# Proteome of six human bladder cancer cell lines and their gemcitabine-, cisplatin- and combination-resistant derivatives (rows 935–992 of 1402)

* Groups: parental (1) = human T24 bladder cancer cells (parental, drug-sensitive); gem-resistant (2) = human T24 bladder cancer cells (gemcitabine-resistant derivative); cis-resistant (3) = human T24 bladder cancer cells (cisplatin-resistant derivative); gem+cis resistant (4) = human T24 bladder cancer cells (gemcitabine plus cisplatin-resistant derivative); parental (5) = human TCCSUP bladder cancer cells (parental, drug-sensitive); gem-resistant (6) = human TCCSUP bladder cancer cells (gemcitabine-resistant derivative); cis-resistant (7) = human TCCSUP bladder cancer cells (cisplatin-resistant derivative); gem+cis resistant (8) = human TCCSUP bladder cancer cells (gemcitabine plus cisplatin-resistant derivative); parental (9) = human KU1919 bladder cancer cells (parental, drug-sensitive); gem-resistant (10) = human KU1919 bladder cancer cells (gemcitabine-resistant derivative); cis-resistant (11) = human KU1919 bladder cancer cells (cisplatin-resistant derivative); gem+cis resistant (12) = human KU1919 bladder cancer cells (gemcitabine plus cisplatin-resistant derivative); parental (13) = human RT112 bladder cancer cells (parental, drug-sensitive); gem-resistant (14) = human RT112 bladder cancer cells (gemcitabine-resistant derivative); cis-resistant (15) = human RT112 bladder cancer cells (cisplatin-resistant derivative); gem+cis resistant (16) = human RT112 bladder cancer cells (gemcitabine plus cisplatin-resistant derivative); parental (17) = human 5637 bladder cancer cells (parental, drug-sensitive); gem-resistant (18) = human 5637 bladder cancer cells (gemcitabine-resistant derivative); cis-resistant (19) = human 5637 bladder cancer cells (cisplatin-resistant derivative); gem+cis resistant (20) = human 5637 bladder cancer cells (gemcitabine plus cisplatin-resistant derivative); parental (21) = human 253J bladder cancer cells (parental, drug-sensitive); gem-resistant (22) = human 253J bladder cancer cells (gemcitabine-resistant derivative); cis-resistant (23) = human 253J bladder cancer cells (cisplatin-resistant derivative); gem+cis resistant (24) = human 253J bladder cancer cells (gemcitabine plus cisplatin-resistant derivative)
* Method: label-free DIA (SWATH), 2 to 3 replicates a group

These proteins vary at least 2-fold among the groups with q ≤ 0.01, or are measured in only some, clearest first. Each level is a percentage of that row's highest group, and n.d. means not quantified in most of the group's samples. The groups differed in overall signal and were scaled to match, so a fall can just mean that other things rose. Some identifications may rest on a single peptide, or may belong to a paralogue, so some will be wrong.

| symbol | protein id | protein name | parental (1) | gem-resistant (2) | cis-resistant (3) | gem+cis resistant (4) | parental (5) | gem-resistant (6) | cis-resistant (7) | gem+cis resistant (8) | parental (9) | gem-resistant (10) | cis-resistant (11) | gem+cis resistant (12) | parental (13) | gem-resistant (14) | cis-resistant (15) | gem+cis resistant (16) | parental (17) | gem-resistant (18) | cis-resistant (19) | gem+cis resistant (20) | parental (21) | gem-resistant (22) | cis-resistant (23) | gem+cis resistant (24) |
| --- | --- | --- | --- | --- | --- | --- | --- | --- | --- | --- | --- | --- | --- | --- | --- | --- | --- | --- | --- | --- | --- | --- | --- | --- | --- | --- |
| ABCF2 | Q9UG63 | ATP-binding cassette sub-family F member 2 | 72 | 75 | 100 | 88 | 36 | 32 | 28 | 37 | 59 | 67 | 65 | 28 | 25 | n.d. | 25 | n.d. | 22 | 23 | 62 | 63 | 66 | 35 | 19 | 27 |
| HINT2 | Q9BX68 | Adenosine 5'-monophosphoramidase HINT2 | 34 | 27 | 37 | 35 | 20 | 28 | 56 | 58 | 22 | 14 | 23 | 9 | 14 | 15 | 13 | 17 | 16 | 32 | 21 | 29 | 100 | 46 | 33 | 96 |
| TRRAP | Q9Y4A5 | Transformation/transcription domain-associated protein | n.d. | 18 | 11 | 11 | 10 | n.d. | n.d. | 18 | n.d. | n.d. | n.d. | n.d. | 51 | 84 | 100 | 61 | n.d. | n.d. | n.d. | n.d. | n.d. | n.d. | n.d. | n.d. |
| RPL18 | Q07020 | Large ribosomal subunit protein eL18 | 67 | 80 | 100 | 71 | 29 | 31 | 35 | 41 | 75 | 57 | 32 | 50 | 48 | 77 | 58 | 62 | 31 | 17 | 40 | 23 | 58 | 49 | 59 | 55 |
| AP2A1 | O95782 | AP-2 complex subunit alpha-1 | 64 | 52 | 63 | 49 | 83 | 24 | 74 | 62 | 57 | 73 | 100 | 90 | 62 | 42 | 51 | 52 | 37 | 49 | 55 | 59 | 92 | 63 | 43 | 67 |
| DUSP23 | Q9BVJ7 | Dual specificity protein phosphatase 23 | n.d. | n.d. | n.d. | n.d. | n.d. | 49 | n.d. | n.d. | n.d. | n.d. | 40 | 17 | n.d. | n.d. | n.d. | n.d. | 33 | 17 | 54 | 100 | 98 | 60 | 59 | 66 |
| PARP4 | Q9UKK3 | Protein mono-ADP-ribosyltransferase PARP4 | n.d. | 15 | n.d. | n.d. | 100 | 44 | 93 | 38 | n.d. | n.d. | n.d. | n.d. | 16 | n.d. | n.d. | n.d. | 54 | 54 | 29 | 31 | 75 | 61 | 67 | 71 |
| VWF | P04275 | von Willebrand factor | n.d. | 13 | 15 | 18 | 26 | 19 | n.d. | 30 | 52 | 100 | n.d. | n.d. | n.d. | n.d. | n.d. | n.d. | n.d. | n.d. | n.d. | n.d. | n.d. | n.d. | n.d. | n.d. |
| LLGL2 | Q6P1M3 | LLGL scribble cell polarity complex component 2 | n.d. | n.d. | n.d. | n.d. | 100 | n.d. | n.d. | 65 | 13 | 19 | 14 | 15 | n.d. | n.d. | n.d. | n.d. | n.d. | n.d. | n.d. | n.d. | 78 | n.d. | n.d. | n.d. |
| WDR5 | P61964 | WD repeat-containing protein 5 | 26 | 21 | 31 | 25 | 27 | 21 | 22 | 28 | 48 | 96 | 76 | 64 | 59 | 51 | 56 | n.d. | 62 | 100 | 56 | 34 | 43 | 60 | 44 | 30 |
| UQCRH | P07919 | Cytochrome b-c1 complex subunit 6, mitochondrial | 15 | 26 | 14 | 21 | 70 | 68 | 53 | 51 | 53 | 49 | 55 | 90 | 50 | 76 | 80 | 100 | 80 | 72 | 25 | n.d. | n.d. | n.d. | 58 | 13 |
| GARS1 | P41250 | Glycine--tRNA ligase | 23 | 18 | 24 | 20 | 54 | 100 | 69 | 85 | 43 | 63 | 28 | 46 | 57 | 75 | 93 | 63 | 63 | 54 | 65 | 50 | 48 | 48 | 42 | 48 |
| CAB39 | Q9Y376 | Calcium-binding protein 39 | n.d. | 79 | 54 | 47 | 27 | n.d. | 29 | n.d. | 37 | 65 | 70 | 100 | 50 | 61 | 91 | 79 | 22 | 73 | 60 | 94 | 37 | n.d. | n.d. | 21 |
| PPIL3 | Q9H2H8 | Peptidyl-prolyl cis-trans isomerase-like 3 | 82 | 30 | 31 | 36 | 28 | 24 | 24 | 35 | 19 | 39 | 48 | 32 | 61 | 50 | 55 | 57 | 29 | 38 | 36 | 41 | 67 | 90 | 95 | 100 |
| RBM12B | Q8IXT5 | RNA-binding protein 12B | n.d. | 17 | 20 | 22 | 53 | 43 | 29 | 54 | 28 | 31 | 37 | 25 | 17 | 20 | n.d. | 20 | 87 | 100 | 64 | 52 | 38 | n.d. | n.d. | 40 |
| YWHAQ | P27348 | 14-3-3 protein theta | 64 | 52 | 65 | 58 | 32 | 40 | 37 | 30 | 69 | 88 | 58 | 85 | 84 | 100 | 99 | 74 | 47 | 29 | 37 | 29 | 22 | 65 | 49 | 18 |
| CHMP5 | Q9NZZ3 | Charged multivesicular body protein 5 | 41 | 24 | 18 | 25 | 91 | 66 | 96 | 75 | 55 | 49 | 61 | 69 | 71 | 78 | 77 | 88 | 77 | 100 | 82 | 65 | 34 | 21 | 18 | 30 |
| TRIM25 | Q14258 | E3 ubiquitin/ISG15 ligase TRIM25 | 37 | 54 | 83 | 78 | 88 | 63 | 100 | 65 | 28 | 44 | 62 | 46 | 35 | 38 | 55 | 60 | 63 | 57 | 79 | 75 | 51 | 36 | 54 | 54 |
| KRT7 | P08729 | Keratin, type II cytoskeletal 7 | 37 | 31 | 33 | 20 | n.d. | n.d. | n.d. | n.d. | 74 | 44 | 38 | 51 | 98 | 83 | 63 | 100 | 44 | 38 | 65 | 35 | n.d. | n.d. | n.d. | n.d. |
| KLC2 | Q9H0B6 | Kinesin light chain 2 | 25 | 21 | 24 | 30 | 29 | 19 | 25 | 34 | 24 | 29 | 22 | 27 | 12 | 20 | 22 | 12 | 66 | 38 | 31 | 30 | 69 | 100 | 40 | 38 |
| COX6B1 | P14854 | Cytochrome c oxidase subunit 6B1 | 90 | 64 | 49 | 74 | 52 | 54 | 36 | 100 | 55 | 59 | 48 | 50 | 30 | 27 | 23 | 28 | 24 | 32 | 69 | 41 | 56 | 70 | 91 | 50 |
| TFAM | Q00059 | Transcription factor A, mitochondrial | 41 | 41 | 53 | 42 | 34 | 46 | 32 | 47 | 48 | 27 | 28 | 25 | 22 | 20 | 25 | 28 | 9 | 17 | 8 | 9 | 36 | 53 | 100 | 52 |
| PAICS | P22234 | Bifunctional phosphoribosylaminoimidazole carboxylase/phosphoribosylaminoimidazole succinocarboxamide synthetase | 59 | 62 | 61 | 85 | 68 | 42 | 65 | 70 | 100 | 93 | 89 | 94 | 74 | 50 | 80 | 50 | 63 | 56 | 48 | 56 | 37 | 41 | 38 | 47 |
| LAGE3 | Q14657 | EKC/KEOPS complex subunit LAGE3 | 38 | 36 | 41 | 37 | 66 | 90 | 100 | 79 | 27 | 24 | 34 | 33 | 22 | n.d. | 28 | n.d. | n.d. | n.d. | n.d. | 74 | n.d. | 33 | 62 | n.d. |
| ACOT13 | Q9NPJ3 | Acyl-coenzyme A thioesterase 13 | n.d. | n.d. | n.d. | n.d. | 19 | 58 | 63 | 100 | 74 | 43 | 49 | 72 | 26 | n.d. | 31 | n.d. | n.d. | 24 | n.d. | n.d. | 78 | 20 | 95 | 28 |
| BCAP31 | P51572 | B-cell receptor-associated protein 31 | 28 | n.d. | 22 | n.d. | 14 | 62 | n.d. | n.d. | 52 | 53 | 56 | 49 | 53 | 65 | 100 | 97 | n.d. | 33 | 48 | n.d. | n.d. | 46 | 68 | n.d. |
| DCTN1 | Q14203 | Dynactin subunit 1 | 100 | 73 | 74 | 75 | 31 | 57 | 70 | 45 | 39 | 54 | 70 | 59 | 50 | 53 | 71 | 74 | 38 | 41 | 35 | 33 | 69 | 60 | 51 | 69 |
| SPART | Q8N0X7 | Spartin | 14 | 21 | 29 | 15 | 87 | 53 | 59 | 49 | n.d. | 16 | 43 | n.d. | n.d. | n.d. | n.d. | n.d. | 50 | 25 | 42 | 44 | 65 | 100 | 66 | 77 |
| VPS26A | O75436 | Vacuolar protein sorting-associated protein 26A | 66 | 69 | 54 | 80 | 91 | 54 | 100 | 52 | 30 | 41 | 38 | 45 | 88 | 67 | 52 | 41 | 27 | 31 | 51 | 47 | 62 | 45 | 60 | 69 |
| CSNK2A2 | P19784 | Casein kinase II subunit alpha' | 45 | 48 | 61 | 78 | 51 | 24 | 30 | 58 | 65 | 66 | 93 | 59 | 68 | 67 | 88 | 75 | 49 | 100 | 72 | 81 | 35 | 39 | 17 | 34 |
| APPL1 | Q9UKG1 | DCC-interacting protein 13-alpha | 73 | 81 | 100 | 46 | 30 | 85 | 77 | 89 | 35 | 35 | 36 | 48 | 48 | 46 | 62 | 36 | 20 | 21 | 43 | 39 | 22 | 74 | 54 | 73 |
| PES1 | O00541 | Pescadillo homolog | 72 | 66 | 97 | 79 | 42 | 37 | 40 | 40 | 92 | 87 | 100 | 77 | 67 | 93 | 90 | 69 | 20 | 18 | 31 | 33 | 90 | 60 | 67 | 69 |
| NIBAN2 | Q96TA1 | Protein Niban 2 | 56 | 28 | 42 | 27 | 67 | 77 | 63 | 45 | 30 | 62 | 75 | 55 | 31 | 29 | 32 | 28 | 22 | 43 | 100 | 73 | 45 | 34 | 63 | 39 |
| CARM1 | Q86X55 | Histone-arginine methyltransferase CARM1 | 44 | 42 | 42 | 42 | 33 | 20 | 30 | 40 | 19 | 17 | 16 | 16 | 19 | 13 | 19 | 21 | 53 | 100 | 46 | 32 | 32 | 17 | 22 | 32 |
| CNPY3 | Q9BT09 | Protein canopy homolog 3 | 42 | n.d. | n.d. | 20 | 28 | 100 | 61 | 53 | n.d. | n.d. | 19 | 23 | 33 | 35 | 45 | 28 | 34 | 28 | 58 | 40 | 31 | 38 | n.d. | 27 |
| CSNK1D | P48730 | Casein kinase I isoform delta | 60 | 49 | 56 | 60 | 51 | 39 | 22 | 23 | 31 | 31 | 44 | 29 | 49 | 84 | 65 | 82 | 27 | 36 | 50 | 100 | 39 | n.d. | 43 | 41 |
| COPE | O14579 | Coatomer subunit epsilon | 45 | 21 | 11 | 16 | 37 | 42 | 31 | 31 | 55 | 49 | 56 | 73 | 18 | 16 | 15 | 12 | 59 | 100 | 21 | 23 | 33 | 12 | 16 | 26 |
| CPSF7 | Q8N684 | Cleavage and polyadenylation specificity factor subunit 7 | 38 | 45 | 73 | 41 | 63 | 27 | 37 | 52 | 57 | 26 | 30 | 35 | 93 | 96 | 100 | 96 | 49 | 59 | 55 | 55 | 35 | 59 | 53 | 77 |
| SUCLA2 | Q9P2R7 | Succinate--CoA ligase [ADP-forming] subunit beta, mitochondrial | 15 | 28 | 13 | 42 | 53 | 52 | 50 | 100 | 70 | 22 | 33 | 12 | 37 | 38 | 74 | 100 | 20 | 66 | 25 | 40 | 18 | 12 | 20 | 25 |
| NUP88 | Q99567 | Nuclear pore complex protein Nup88 | 64 | 45 | 71 | 50 | 83 | 74 | 88 | 100 | 38 | 77 | 50 | 17 | 36 | 32 | 46 | 47 | 46 | 42 | 39 | 18 | 63 | 37 | 59 | 51 |
| CIT | O14578 | Citron Rho-interacting kinase | 29 | 42 | n.d. | 38 | 17 | 33 | 40 | 17 | n.d. | n.d. | 27 | 30 | 69 | 53 | 44 | 58 | 100 | 56 | 39 | 27 | 16 | n.d. | n.d. | 15 |
| HADHA | P40939 | Trifunctional enzyme subunit alpha, mitochondrial | 10 | 21 | 22 | 25 | 43 | 80 | 56 | 64 | 34 | 20 | 20 | 16 | 18 | 22 | 50 | 54 | 24 | 63 | 20 | 43 | 100 | 57 | 79 | 54 |
| UTP14A | Q9BVJ6 | U3 small nucleolar RNA-associated protein 14 homolog A | 52 | 100 | 54 | 69 | 95 | 47 | 81 | 59 | 46 | 45 | 63 | 46 | 78 | 50 | 48 | n.d. | 18 | 19 | 37 | 40 | 67 | 51 | 52 | 55 |
| WDR43 | Q15061 | WD repeat-containing protein 43 | 59 | 87 | 86 | 81 | 46 | 31 | 47 | 38 | 56 | 44 | 62 | 42 | 71 | 59 | 86 | 83 | 43 | 37 | 57 | 61 | 94 | 81 | 93 | 100 |
| AGTRAP | Q6RW13 | Type-1 angiotensin II receptor-associated protein | 35 | 44 | n.d. | 25 | 50 | 22 | 51 | 23 | 26 | 13 | 26 | 15 | 13 | 22 | n.d. | n.d. | 20 | 72 | 100 | 89 | 69 | 32 | 27 | 41 |
| MRFAP1 | Q9Y605 | MORF4 family-associated protein 1 | 44 | 32 | 35 | 33 | 45 | 47 | 52 | 51 | 45 | 33 | 26 | 32 | 45 | 100 | 53 | 34 | 31 | 14 | 24 | 15 | 18 | 24 | 28 | 34 |
| NDUFV1 | P49821 | NADH dehydrogenase [ubiquinone] flavoprotein 1, mitochondrial | n.d. | 17 | 18 | 13 | 19 | 16 | 28 | 62 | 20 | 12 | 14 | 22 | 17 | 12 | 47 | 21 | n.d. | n.d. | n.d. | 100 | 55 | 27 | 45 | 39 |
| EPS8 | Q12929 | Epidermal growth factor receptor kinase substrate 8 | n.d. | n.d. | n.d. | n.d. | 74 | 19 | 69 | 54 | 18 | 18 | n.d. | 46 | 35 | 47 | n.d. | 13 | n.d. | n.d. | 100 | n.d. | n.d. | n.d. | n.d. | n.d. |
| RPS18 | P62269 | Small ribosomal subunit protein uS13 | 84 | 95 | 100 | 79 | 47 | 41 | 54 | 57 | 88 | 73 | 57 | 56 | 48 | 65 | 56 | 53 | 42 | 27 | 51 | 31 | 61 | 76 | 77 | 62 |
| PDE6D | O43924 | Retinal rod rhodopsin-sensitive cGMP 3',5'-cyclic phosphodiesterase subunit delta | 75 | 67 | 65 | 40 | 23 | 36 | 24 | 23 | 35 | 41 | 57 | 44 | 79 | 81 | 63 | 44 | 56 | 92 | 100 | 61 | 38 | 23 | 22 | 26 |
| MCRIP1 | C9JLW8 | Mapk-regulated corepressor-interacting protein 1 | n.d. | 38 | 18 | 27 | 58 | 95 | 68 | 41 | 46 | 29 | 41 | 36 | 19 | 28 | 20 | n.d. | 100 | 65 | 28 | 50 | 26 | 27 | n.d. | n.d. |
| GLUL | P15104 | Glutamine synthetase | n.d. | n.d. | n.d. | n.d. | n.d. | n.d. | n.d. | n.d. | n.d. | n.d. | 20 | n.d. | n.d. | n.d. | n.d. | n.d. | 66 | 38 | 77 | 100 | n.d. | n.d. | n.d. | n.d. |
| ISY1 | Q9ULR0 | Pre-mRNA-splicing factor ISY1 homolog | 46 | 29 | 47 | 37 | 72 | 35 | 45 | 60 | 41 | 38 | 50 | 43 | 45 | 28 | 56 | 42 | 97 | 100 | 64 | 54 | 25 | 30 | 31 | 35 |
| EWSR1 | Q01844 | RNA-binding protein EWS | 51 | 67 | 85 | 86 | 40 | 38 | 51 | 40 | 40 | 43 | 38 | 35 | 39 | 49 | 55 | 47 | 100 | 18 | 72 | 72 | 48 | 49 | 46 | 39 |
| TIPRL | O75663 | TIP41-like protein | 46 | 46 | 69 | 51 | 90 | 82 | 81 | 82 | 52 | 67 | 67 | 89 | 79 | 100 | 69 | 73 | 28 | 25 | 74 | 23 | 76 | 81 | 89 | 60 |
| RRP9 | O43818 | U3 small nucleolar RNA-interacting protein 2 | 56 | 100 | 78 | 72 | 21 | 28 | 36 | 36 | 61 | 54 | 73 | 55 | 22 | n.d. | 33 | 23 | 18 | 16 | 19 | 32 | 32 | 46 | 68 | 56 |
| FLII | Q13045 | Protein flightless-1 homolog | 72 | 91 | 77 | 100 | 45 | 61 | 58 | 49 | 40 | 83 | 87 | 64 | 73 | 54 | 75 | 71 | 36 | 43 | 66 | 49 | 46 | 42 | 26 | 38 |
| PFDN2 | Q9UHV9 | Prefoldin subunit 2 | 85 | 87 | 100 | 72 | 61 | 50 | 62 | 49 | 34 | 34 | 38 | 31 | 48 | 59 | 53 | 46 | 55 | 20 | 43 | 84 | 61 | 59 | 59 | 57 |